== Liver lipid composition of adult male C57BL/6 mice under maternal and postnatal control or high-fat diets, with and without macrophage Hif1a deletion ==

Male offspring were born to mothers fed either a control or a high-fat diet, then kept on a control or high-fat diet themselves. Their livers were taken after PBS perfusion and analysed by shotgun lipidomics. Mice carried floxed Hif1a alleles either alone (wild type) or together with LysM-Cre, which deletes the hypoxia-inducible factor Hif-1alpha in myeloid cells, including the liver's resident macrophages, the Kupffer cells. The study asks whether a maternal high-fat diet programs Kupffer cells during development in a way that promotes fatty liver in adult offspring, and whether that programming depends on Hif-1alpha.

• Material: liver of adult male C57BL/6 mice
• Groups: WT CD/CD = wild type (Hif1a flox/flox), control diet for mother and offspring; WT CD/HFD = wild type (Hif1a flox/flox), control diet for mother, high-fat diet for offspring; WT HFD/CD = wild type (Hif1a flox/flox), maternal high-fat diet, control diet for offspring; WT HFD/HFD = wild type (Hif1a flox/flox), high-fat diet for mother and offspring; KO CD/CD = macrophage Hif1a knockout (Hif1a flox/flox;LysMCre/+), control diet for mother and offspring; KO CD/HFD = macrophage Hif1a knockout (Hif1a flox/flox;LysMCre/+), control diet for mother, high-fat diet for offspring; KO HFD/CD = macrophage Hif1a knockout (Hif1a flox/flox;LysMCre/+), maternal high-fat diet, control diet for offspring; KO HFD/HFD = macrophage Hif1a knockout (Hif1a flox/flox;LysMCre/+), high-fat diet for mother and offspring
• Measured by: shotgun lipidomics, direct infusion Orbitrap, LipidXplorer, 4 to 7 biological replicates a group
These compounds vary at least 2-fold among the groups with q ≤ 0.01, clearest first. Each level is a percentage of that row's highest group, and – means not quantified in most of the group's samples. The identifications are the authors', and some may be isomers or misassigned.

compound,WT CD/CD,WT CD/HFD,WT HFD/CD,WT HFD/HFD,KO CD/CD,KO CD/HFD,KO HFD/CD,KO HFD/HFD
TG 51:2,4,19,15,100,7,12,4,61
TG 53:2,5,24,23,100,10,14,6,66
TG 49:1,6,21,42,100,9,16,6,69
TG 51:3,8,29,24,100,9,15,6,77
TG 49:2,6,16,25,100,11,18,5,69
TG 53:3,6,23,30,100,10,13,6,66
TG 51:1,7,43,41,57,8,24,10,100
TG 53:7,10,28,35,100,12,13,9,71
TG 53:1,7,70,29,69,7,42,16,100
TG 49:3,9,23,39,100,11,21,6,84
TG 58:6,7,13,100,62,11,7,5,57
TG 51:4,10,35,51,100,7,17,7,82
TG 52:2,8,21,36,100,13,12,13,58
TG 54:3,13,14,80,100,21,8,14,93
TG 53:4,9,29,44,100,11,15,8,77
TG 54:2,9,16,48,78,18,8,9,100
TG 56:5,10,22,100,94,20,12,9,93
TG 58:5,9,16,100,75,16,10,7,69
TG 56:7,9,26,88,100,15,13,7,96
TG 47:2,14,24,79,95,12,16,10,100
TG 58:7,8,16,100,65,11,8,6,66
TG 58:9,6,10,100,38,6,6,5,40
Hex2Cer 18:1;O2/18:2,12,24,34,80,23,13,8,100
TG 56:2,10,22,41,100,16,14,9,76
TG 47:1,13,22,58,100,12,20,12,79
TG 58:8,8,15,100,63,10,9,6,51
TG 56:9,7,14,100,48,8,8,6,49
TG 52:3,13,25,61,100,15,14,13,83
TG 58:4,13,20,100,94,18,14,10,71
TG 56:4,13,14,100,82,24,10,13,93
TG 56:8,10,32,100,71,14,13,8,74
TG 50:1,11,18,57,100,14,17,14,93
TG 56:3,14,20,97,100,29,11,14,86
TG 54:7,13,21,100,82,19,12,9,94
TG 54:8,11,17,100,69,13,10,8,74
TG 52:7,11,17,100,59,12,10,8,68
TG 58:3,13,19,71,100,18,13,10,78
TG 50:6,11,17,100,66,38,10,7,44
TG 54:4,16,18,79,100,26,11,16,73
TG 54:6,14,29,83,100,23,18,10,93
TG 50:2,12,13,54,100,18,16,13,79
TG 56:6,10,27,90,100,18,13,8,80
TG 48:1,14,12,56,100,19,17,16,69
TG 48:0,10,16,41,72,14,11,16,100
TG 54:9,15,18,100,72,13,13,9,55
DG 38:1,26,56,38,63,19,63,30,100
TG 48:2,18,11,66,100,25,19,16,85
TG 58:2,12,26,47,100,16,21,11,75
SM 28:2,12,46,66,100,15,29,9,84
TG 50:5,14,20,100,91,14,12,10,92
TG 54:5,15,24,75,94,26,17,14,100
TG 52:4,15,30,60,87,18,17,15,100
TG 56:10,9,17,100,44,12,10,11,49
TG 52:6,15,31,100,79,15,15,12,87
TG 48:3,23,15,100,91,31,10,18,83
TG 50:3,21,16,67,100,27,20,14,66
TG 52:5,17,29,85,77,18,18,14,100
TG 50:4,22,17,85,100,24,17,15,62
CE 18:0,23,33,98,100,30,34,38,99
TG 47:0,17,23,95,100,22,20,27,75
DG 36:0,27,61,45,90,31,47,36,100
PC 42:3,33,30,39,87,32,25,12,100
CE 18:1,26,25,87,59,38,20,37,100
SM 28:1;O2,23,60,71,100,28,35,12,93
TG 46:2,25,27,100,82,32,15,33,90
SM 18:1;O2/18:0,27,77,58,92,40,71,30,100
TG 46:1,30,31,74,100,32,14,34,67
HexCer 18:1;O2/20:0,31,58,44,83,57,47,42,100
CE 20:1,29,29,96,59,47,26,27,100
CE 16:0,23,31,59,90,31,28,35,100
Cer 18:1;O2/20:0,32,77,41,100,41,60,43,90
PC O-40:3,36,74,100,100,46,89,26,99
TG 45:2,18,43,77,100,31,16,50,96
CE 16:1,36,21,82,69,67,18,47,100
CE 20:4,34,55,70,88,35,48,32,100
Cer 18:1;O2/22:0,35,100,38,94,33,75,45,80
PC 38:4,42,67,60,94,45,63,48,100
PE 38:1,37,92,69,84,40,64,38,100
DG 34:1,36,48,46,94,49,53,48,100
PC 40:4,41,72,49,100,37,61,38,84
DG 36:2,41,38,43,65,35,40,42,100
DG 38:2,32,40,41,54,38,41,38,100
DG 36:1,39,55,49,84,37,55,47,100
PC 42:4,40,50,49,82,40,38,27,100
SM 18:1;O2/18:1,38,41,75,100,57,49,26,95
TG 48:5,55,38,100,64,57,28,80,64
DG 32:0,39,55,51,85,48,48,40,100
PC 40:3,44,75,56,100,36,57,40,82
PC O-38:3,42,61,100,82,48,65,31,81
CE 20:3,34,40,95,83,59,44,46,100
PE 38:2,45,100,54,75,31,65,43,77
SM 18:1;O2/22:1,47,90,46,94,55,66,51,100
PC 42:6,46,100,45,69,35,66,42,63
TG 40:4,50,57,98,100,46,35,71,100
DG 38:3,50,40,67,61,49,49,49,100
PE O-40:4,38,60,57,84,41,54,36,100
PC 40:2,38,47,60,95,46,48,35,100
Cer 18:1;O2/18:0,36,84,72,94,46,66,44,100
PG 36:3,80,37,100,45,85,53,75,51
LPC 20:0,55,82,53,95,42,86,51,100
PE 38:4,48,77,64,86,59,65,54,100
PE O-40:5,47,70,80,90,52,48,47,100
PC 38:1,53,99,65,100,50,63,56,100
PC 38:2,52,80,64,100,50,66,59,88

Triglycerides are prominent among the lipids that vary. Highly unsaturated long-chain species such as TG 58:9, TG 56:9 and TG 58:8 peak sharply in wild-type offspring of high-fat-fed mothers kept on control diet, but stay near control levels in the matching knockout group. Odd-chain species such as TG 51:2 and TG 49:1 are highest where both mother and offspring ate the high-fat diet, in either genotype. Values are mol% of identified lipids, that is shares of the total rather than absolute amounts. Offspring of different maternal diets come from different mothers, so litter effects may add to the differences. LysM-Cre also acts on other myeloid cells besides Kupffer cells.